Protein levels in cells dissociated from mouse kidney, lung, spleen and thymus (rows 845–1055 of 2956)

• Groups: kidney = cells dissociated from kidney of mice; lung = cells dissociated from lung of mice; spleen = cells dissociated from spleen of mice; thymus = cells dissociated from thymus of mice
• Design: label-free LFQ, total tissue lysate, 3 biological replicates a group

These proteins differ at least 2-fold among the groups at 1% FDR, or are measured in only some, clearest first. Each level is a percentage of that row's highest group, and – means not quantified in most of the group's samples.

| Symbol | Name | kidney | lung | spleen | thymus |
| --- | --- | --- | --- | --- | --- |
| Sae1 | SUMO-activating enzyme subunit 1 | 4 | 15 | 70 | 100 |
| Fabp4 | Fatty acid-binding protein, adipocyte | 45 | 100 | 8 | – |
| Rsu1 | Ras suppressor protein 1 | – | 100 | 14 | 10 |
| Eif3c | Eukaryotic translation initiation factor 3 subunit C | 13 | 15 | 84 | 100 |
| Endod1 | Endonuclease domain-containing 1 protein | 35 | 100 | 7 | – |
| Msh6 | DNA mismatch repair protein Msh6 | – | – | 9 | 100 |
| Tpp1 | Tripeptidyl-peptidase 1 | 40 | 100 | 14 | 10 |
| Nit1 | Deaminated glutathione amidase | 100 | 18 | 13 | 12 |
| Ranbp1 | Ran-specific GTPase-activating protein | 11 | 47 | 70 | 100 |
| Pgls | 6-phosphogluconolactonase | 9 | 41 | 100 | 77 |
| Aldh9a1 | 4-trimethylaminobutyraldehyde dehydrogenase | 100 | 20 | 8 | 10 |
| Pcna | Proliferating cell nuclear antigen | – | 10 | 22 | 100 |
| Psma1 | Proteasome subunit alpha type-1 | 12 | 65 | 88 | 100 |
| Rasa3 | Ras GTPase-activating protein 3 | – | 60 | 100 | 4 |
| Rhot1 | Mitochondrial Rho GTPase 1 | 100 | 36 | 12 | 18 |
| Mat2a | S-adenosylmethionine synthase isoform type-2 | 13 | 12 | 53 | 100 |
| Ndufb6 | NADH dehydrogenase [ubiquinone] 1 beta subcomplex subunit 6 | 100 | 40 | 11 | – |
| Mrpl46 | Large ribosomal subunit protein mL46 | 100 | 17 | 11 | 19 |
| Actr2 | Actin-related protein 2 | 5 | 33 | 100 | 52 |
| Naxd | ATP-dependent (S)-NAD(P)H-hydrate dehydratase | 97 | 100 | 14 | 45 |
| Timm8a1 | Mitochondrial import inner membrane translocase subunit Tim8 A | 100 | 26 | 15 | 11 |
| Mrps22 | Small ribosomal subunit protein mS22 | 100 | 24 | 12 | 23 |
| Cops2 | COP9 signalosome complex subunit 2 | 4 | 26 | 79 | 100 |
| Uba1 | Ubiquitin-like modifier-activating enzyme 1 | 13 | 29 | 92 | 100 |
| Pafah1b1 | Platelet-activating factor acetylhydrolase IB subunit beta | 8 | 40 | 51 | 100 |
| Hvcn1 | Voltage-gated hydrogen channel 1 | – | 17 | 100 | 4 |
| Pdk1 | [Pyruvate dehydrogenase (acetyl-transferring)] kinase isozyme 1, mitochondrial | 100 | 22 | 15 | 10 |
| Gusb | Beta-glucuronidase | 6 | 100 | 17 | 5 |
| Cab39 | Calcium-binding protein 39 | 10 | 47 | 58 | 100 |
| Slc44a2 | Choline transporter-like protein 2 | – | 100 | 8 | 13 |
| Snrnp200 | U5 small nuclear ribonucleoprotein 200 kDa helicase | 5 | 8 | 90 | 100 |
| Cnn3 | Calponin-3 | 5 | 8 | 31 | 100 |
| Rpl4 | Large ribosomal subunit protein uL4 | 16 | 40 | 74 | 100 |
| Tor1aip2 | Torsin-1A-interacting protein 2 | 22 | 100 | 6 | 3 |
| Tmed4 | Transmembrane emp24 domain-containing protein 4 | 100 | 74 | 7 | 10 |
| Nup155 | Nuclear pore complex protein Nup155 | – | 3 | 49 | 100 |
| Hnrnpdl | Heterogeneous nuclear ribonucleoprotein D-like | – | 6 | 100 | 95 |
| Pold1 | DNA polymerase delta catalytic subunit | – | 5 | 54 | 100 |
| Ak2 | Adenylate kinase 2, mitochondrial | 100 | 19 | 17 | 13 |
| Ilf2 | Interleukin enhancer-binding factor 2 | 9 | 9 | 91 | 100 |
| Rps5 | Small ribosomal subunit protein uS7 | 14 | 40 | 76 | 100 |
| Echdc1 | Ethylmalonyl-CoA decarboxylase | 100 | 19 | 9 | 10 |
| Phb2 | Prohibitin-2 | 100 | 37 | 19 | 17 |
| Nucks1 | Nuclear ubiquitous casein and cyclin-dependent kinase substrate 1 | – | 12 | 96 | 100 |
| Ppp2r2a | Serine/threonine-protein phosphatase 2A 55 kDa regulatory subunit B alpha isoform | 8 | 14 | 46 | 100 |
| Lyn | Tyrosine-protein kinase Lyn | 6 | 100 | 51 | – |
| Dhrs1 | Dehydrogenase/reductase SDR family member 1 | 88 | 100 | 20 | 15 |
| Atp5f1d | ATP synthase F(1) complex subunit delta, mitochondrial | 100 | 46 | 14 | 26 |
| Abcd3 | ATP-binding cassette sub-family D member 3 | 100 | 4 | 2 | 4 |
| Podxl | Podocalyxin | 32 | 100 | 3 | – |
| Nme1 | Nucleoside diphosphate kinase A | 14 | 36 | 79 | 100 |
| Fasn | Fatty acid synthase | 10 | 19 | 43 | 100 |
| Cct2 | T-complex protein 1 subunit beta | 16 | 15 | 61 | 100 |
| Rmdn3 | Regulator of microtubule dynamics protein 3 | 100 | 29 | 7 | 15 |
| Ppp2ca | Serine/threonine-protein phosphatase 2A catalytic subunit alpha isoform | 13 | 45 | 76 | 100 |
| Rplp0 | Large ribosomal subunit protein uL10 | 13 | 32 | 83 | 100 |
| Pbdc1 | Protein PBDC1 | – | 13 | 68 | 100 |
| Bag1 | BAG family molecular chaperone regulator 1 | 11 | 25 | 65 | 100 |
| Abhd16a | Phosphatidylserine lipase ABHD16A | 100 | 76 | 11 | 14 |
| Arpc5 | Actin-related protein 2/3 complex subunit 5 | 12 | 71 | 100 | 53 |
| Kif5b | Kinesin-1 heavy chain | 10 | 49 | 54 | 100 |
| Pld4 | 5'-3' exonuclease PLD4 | – | 52 | 100 | 6 |
| Capns1 | Calpain small subunit 1 | 11 | 100 | 68 | 39 |
| Lap3 | Cytosol aminopeptidase | 100 | 27 | 13 | 13 |
| Coasy | Bifunctional coenzyme A synthase | 100 | – | 3 | 7 |
| Eif3m | Eukaryotic translation initiation factor 3 subunit M | 12 | 25 | 80 | 100 |
| Csnk2a2 | Casein kinase II subunit alpha' | – | 9 | 67 | 100 |
| Cbr4 | 3-oxoacyl-[acyl-carrier-protein] reductase | 100 | 19 | 6 | 8 |
| Ctps2 | CTP synthase 2 | 9 | 21 | 100 | 75 |
| Mtpn | Myotrophin | 6 | 39 | 100 | 47 |
| Ogfr | Opioid growth factor receptor | – | 8 | 31 | 100 |
| Naaa | N-acylethanolamine-hydrolyzing acid amidase | – | 100 | 2 | <1 |
| Syk | Tyrosine-protein kinase SYK | – | 26 | 100 | 11 |
| Gtpbp1 | GTP-binding protein 1 | – | 8 | 43 | 100 |
| Ruvbl1 | RuvB-like 1 | 8 | 44 | 89 | 100 |
| Cox5b | Cytochrome c oxidase subunit 5B, mitochondrial | 100 | 83 | 18 | 17 |
| Cbr1 | Carbonyl reductase [NADPH] 1 | 100 | 13 | 31 | 41 |
| Tjp1 | Tight junction protein 1 | – | 100 | 2 | – |
| H2az2/H2az1 | Histone H2A.V | – | 9 | 34 | 100 |
| Scp2 | Sterol carrier protein 2 | 100 | 83 | 19 | 15 |
| Dpp7 | Dipeptidyl peptidase 2 | 28 | 100 | 9 | – |
| Cep97 | Centrosomal protein of 97 kDa | – | – | 3 | 100 |
| Rps6 | Small ribosomal subunit protein eS6 | 14 | 20 | 75 | 100 |
| Nckap1l | Nck-associated protein 1-like | – | 6 | 100 | 76 |
| Plpbp | Pyridoxal phosphate homeostasis protein | 100 | 20 | 35 | 14 |
| Reep5 | Receptor expression-enhancing protein 5 | 21 | 100 | 24 | 9 |
| Glul | Glutamine synthetase | 100 | 24 | 17 | 15 |
| Lims1 | LIM and senescent cell antigen-like-containing domain protein 1 | – | 100 | 16 | 12 |
| Gabpa | GA-binding protein alpha chain | – | 8 | 72 | 100 |
| Chchd4 | Mitochondrial intermembrane space import and assembly protein 40 | 100 | 14 | 8 | 7 |
| Adsl | Adenylosuccinate lyase | 16 | 16 | 76 | 100 |
| Ndufab1 | Acyl carrier protein, mitochondrial | 100 | 52 | 14 | 15 |
| Atp6v1b2 | V-type proton ATPase subunit B, brain isoform | 100 | 38 | 16 | 16 |
| Sgta | Small glutamine-rich tetratricopeptide repeat-containing protein alpha | 11 | 29 | 38 | 100 |
| Acaa1a | 3-ketoacyl-CoA thiolase A, peroxisomal | 98 | 100 | 19 | 19 |
| Myadm | Myeloid-associated differentiation marker | – | 100 | 10 | – |
| Ddx17 | Probable ATP-dependent RNA helicase DDX17 | – | 4 | 67 | 100 |
| Ndufb1 | NADH dehydrogenase [ubiquinone] 1 beta subcomplex subunit 1 | 100 | 11 | – | 7 |
| Pmpca | Mitochondrial-processing peptidase subunit alpha | 100 | 41 | 20 | 16 |
| Eif4a2 | Eukaryotic initiation factor 4A-II | 15 | 8 | 100 | 7 |
| Capn1 | Calpain-1 catalytic subunit | 3 | 67 | 100 | 44 |
| Psma2 | Proteasome subunit alpha type-2 | 12 | 73 | 82 | 100 |
| Coa7 | Cytochrome c oxidase assembly factor 7 | 100 | – | 9 | 13 |
| Rpl15 | Large ribosomal subunit protein eL15 | 11 | 69 | 79 | 100 |
| Hnrnpul2 | Heterogeneous nuclear ribonucleoprotein U-like protein 2 | 6 | 56 | 100 | 72 |
| Psap | Prosaposin | 16 | 100 | 44 | 19 |
| Mrps9 | Small ribosomal subunit protein uS9m | 100 | 26 | 9 | 17 |
| Gna13 | Guanine nucleotide-binding protein subunit alpha-13 | 19 | 100 | 12 | 22 |
| Stat5b | Signal transducer and activator of transcription 5B | – | 8 | 14 | 100 |
| Nup210 | Nuclear pore membrane glycoprotein 210 | 3 | 100 | 77 | 37 |
| Psmd3 | 26S proteasome non-ATPase regulatory subunit 3 | 12 | 30 | 100 | 88 |
| Ctsb | Cathepsin B | 24 | 100 | 44 | 13 |
| Rpl9 | Large ribosomal subunit protein uL6 | 13 | 16 | 70 | 100 |
| Taldo1 | Transaldolase | 12 | 100 | 79 | 62 |
| Psmd12 | 26S proteasome non-ATPase regulatory subunit 12 | 12 | 23 | 76 | 100 |
| Txnrd2 | Thioredoxin reductase 2, mitochondrial | 100 | 40 | 11 | – |
| Copg1 | Coatomer subunit gamma-1 | 13 | 3 | 68 | 100 |
| Acyp1 | Acylphosphatase-1 | 9 | 14 | 82 | 100 |
| Ahsa1 | Activator of 90 kDa heat shock protein ATPase homolog 1 | 3 | 11 | 48 | 100 |
| Odr4 | Protein odr-4 homolog | 100 | 23 | 15 | 7 |
| Stx7 | Syntaxin-7 | 23 | 100 | 48 | 15 |
| Isca2 | Iron-sulfur cluster assembly 2 homolog, mitochondrial | 100 | 21 | – | 10 |
| Cd44 | CD44 antigen | – | 100 | 10 | – |
| Ctdp1 | RNA polymerase II subunit A C-terminal domain phosphatase | – | 8 | 64 | 100 |
| Hnrnph1 | Heterogeneous nuclear ribonucleoprotein H | 12 | 33 | 78 | 100 |
| Ccdc51 | Mitochondrial potassium channel | 100 | – | 11 | 16 |
| Ceacam1 | Cell adhesion molecule CEACAM1 | 28 | 100 | 13 | – |
| Gemin5 | Gem-associated protein 5 | – | – | 4 | 100 |
| Arl8a | ADP-ribosylation factor-like protein 8A | 45 | 100 | 53 | 13 |
| Psmd1 | 26S proteasome non-ATPase regulatory subunit 1 | 8 | 6 | 100 | 62 |
| Gtf2f1 | General transcription factor IIF subunit 1 | – | 9 | 92 | 100 |
| Camk2d | Calcium/calmodulin-dependent protein kinase type II subunit delta | 14 | 42 | 100 | 59 |
| Tbca | Tubulin-specific chaperone A | 14 | 100 | 52 | 48 |
| Dars2 | Aspartate--tRNA ligase, mitochondrial | 100 | 11 | 11 | 7 |
| Eif3h | Eukaryotic translation initiation factor 3 subunit H | 7 | 24 | 47 | 100 |
| Atl2 | Atlastin-2 | 16 | 20 | 5 | 100 |
| Eml4 | Echinoderm microtubule-associated protein-like 4 | – | 5 | 100 | 36 |
| Ranbp2 | E3 SUMO-protein ligase RanBP2 | 83 | 67 | 100 | 6 |
| Cct6a | T-complex protein 1 subunit zeta | 17 | 23 | 75 | 100 |
| Ppp5c | Serine/threonine-protein phosphatase 5 | – | 7 | 76 | 100 |
| Acot7 | Cytosolic acyl coenzyme A thioester hydrolase | 61 | 15 | 19 | 100 |
| Eef1b | Elongation factor 1-beta | 10 | 16 | 66 | 100 |
| Hagh | Hydroxyacylglutathione hydrolase, mitochondrial | 100 | 25 | 9 | 9 |
| Ppp2r5a | Serine/threonine-protein phosphatase 2A 56 kDa regulatory subunit alpha isoform | 5 | 6 | 44 | 100 |
| Ankfy1 | Rabankyrin-5 | 6 | 16 | 100 | 64 |
| Rdh14 | Retinol dehydrogenase 14 | 100 | 50 | 25 | 16 |
| Dap3 | Small ribosomal subunit protein mS29 | 100 | 16 | 20 | 28 |
| Xrcc6 | X-ray repair cross-complementing protein 6 | – | 8 | 100 | 83 |
| Rtcb | RNA-splicing ligase RtcB homolog | 11 | 26 | 100 | 94 |
| Slamf1 | Signaling lymphocytic activation molecule | – | 100 | 5 | 31 |
| Safb2 | Scaffold attachment factor B2 | – | 9 | 100 | 53 |
| Psmd13 | 26S proteasome non-ATPase regulatory subunit 13 | 13 | 31 | 76 | 100 |
| Hnrnpa1 | Heterogeneous nuclear ribonucleoprotein A1 | – | 14 | 92 | 100 |
| Mpp1 | 55 kDa erythrocyte membrane protein | 100 | 73 | 16 | 29 |
| Sdhc | Succinate dehydrogenase cytochrome b560 subunit, mitochondrial | 100 | 26 | 12 | 12 |
| Hspa4 | Heat shock 70 kDa protein 4 | 13 | 28 | 73 | 100 |
| Treml1 | Trem-like transcript 1 protein | – | 100 | 4 | – |
| Slc12a7 | Solute carrier family 12 member 7 | 100 | 45 | 6 | 19 |
| Prdx2 | Peroxiredoxin-2 | 10 | 100 | 17 | 28 |
| Gns | N-acetylglucosamine-6-sulfatase | 23 | 100 | 30 | 6 |
| Eif4e | Eukaryotic translation initiation factor 4E | 13 | 30 | 51 | 100 |
| Cand1 | Cullin-associated NEDD8-dissociated protein 1 | 20 | 11 | 95 | 100 |
| Nono | Non-POU domain-containing octamer-binding protein | – | 12 | 90 | 100 |
| Rps8 | Small ribosomal subunit protein eS8 | 17 | 23 | 69 | 100 |
| Eif4h | Eukaryotic translation initiation factor 4H | – | 15 | 12 | 100 |
| Grap2 | GRB2-related adaptor protein 2 | – | 8 | 28 | 100 |
| Rps21 | Small ribosomal subunit protein eS21 | 14 | 20 | 73 | 100 |
| Tbrg4 | FAST kinase domain-containing protein 4 | 100 | – | 9 | 10 |
| Fkbp4 | Peptidyl-prolyl cis-trans isomerase FKBP4 | 8 | 11 | 30 | 100 |
| Mfn1 | Mitofusin-1 | 100 | 10 | 10 | 7 |
| Rpl18a | Large ribosomal subunit protein eL20 | 17 | 32 | 77 | 100 |
| Dnajc11 | DnaJ homolog subfamily C member 11 | 100 | 20 | 8 | 10 |
| Cmpk2 | UMP-CMP kinase 2, mitochondrial | 29 | 100 | 77 | 13 |
| Sh2d1a | SH2 domain-containing protein 1A | – | – | 5 | 100 |
| Lin7c | Protein lin-7 homolog C | 29 | 100 | 7 | 9 |
| Ca4 | Carbonic anhydrase 4 | 5 | 100 | – | – |
| Hspa5 | Endoplasmic reticulum chaperone BiP | 54 | 100 | 35 | 19 |
| Sf3a3 | Splicing factor 3A subunit 3 | – | 5 | 100 | 89 |
| Cd8b | T-cell surface glycoprotein CD8 beta chain | – | – | 8 | 100 |
| Uba2 | SUMO-activating enzyme subunit 2 | – | 6 | 36 | 100 |
| Mpo | Myeloperoxidase | 17 | 65 | 100 | 5 |
| Actr1a | Alpha-centractin | 12 | 71 | 95 | 100 |
| Dctn1 | Dynactin subunit 1 | 16 | 75 | 77 | 100 |
| Serbp1 | SERPINE1 mRNA-binding protein 1 | – | 14 | 69 | 100 |
| Vbp1 | Prefoldin subunit 3 | 11 | – | 64 | 100 |
| Plrg1 | Pleiotropic regulator 1 | 3 | 5 | 100 | 67 |
| Hnrnpll | Heterogeneous nuclear ribonucleoprotein L-like | – | 8 | 10 | 100 |
| Fkbp1a | Peptidyl-prolyl cis-trans isomerase FKBP1A | 11 | 29 | 49 | 100 |
| Abcb10 | ATP-binding cassette sub-family B member 10, mitochondrial | 100 | 20 | 13 | – |
| Mcur1 | Mitochondrial calcium uniporter regulator 1 | 100 | 33 | 9 | – |
| Hras | GTPase HRas | 38 | 100 | 13 | 10 |
| Prrc2c | Protein PRRC2C | – | 5 | 59 | 100 |
| Kctd12 | BTB/POZ domain-containing protein KCTD12 | – | 23 | 100 | 12 |
| Plaa | Phospholipase A-2-activating protein | – | 14 | 93 | 100 |
| Plbd2 | Putative phospholipase B-like 2 | 4 | 100 | 16 | – |
| Itgav | Integrin alpha-V | 35 | 100 | 3 | – |
| Atp6v0a4 | V-type proton ATPase 116 kDa subunit a 4 | 100 | – | 1 | – |
| Entpd1 | Ectonucleoside triphosphate diphosphohydrolase 1 | – | 100 | 7 | – |
| Ube3a | Ubiquitin-protein ligase E3A | 8 | – | 74 | 100 |
| Ttr | Transthyretin | – | 100 | 49 | 8 |
| Acot1 | Acyl-coenzyme A thioesterase 1 | 100 | 9 | – | – |
| Arhgef2 | Rho guanine nucleotide exchange factor 2 | – | 11 | 30 | 100 |
| Mrps30 | Large ribosomal subunit protein mL65 | 100 | 12 | 10 | 12 |
| Capza2 | F-actin-capping protein subunit alpha-2 | 18 | 75 | 100 | 73 |
| Acsl5 | Long-chain-fatty-acid--CoA ligase 5 | 55 | 100 | 27 | 18 |
| Eef1g | Elongation factor 1-gamma | 16 | 23 | 80 | 100 |
| Prkca | Protein kinase C alpha type | – | 100 | 10 | 6 |
| Psat1 | Phosphoserine aminotransferase | – | 13 | 29 | 100 |
| Grn | Progranulin | 29 | 100 | 59 | 11 |
| Tor1aip1 | Torsin-1A-interacting protein 1 | 11 | 100 | 48 | 33 |
| Strn | Striatin | 12 | 89 | 100 | 45 |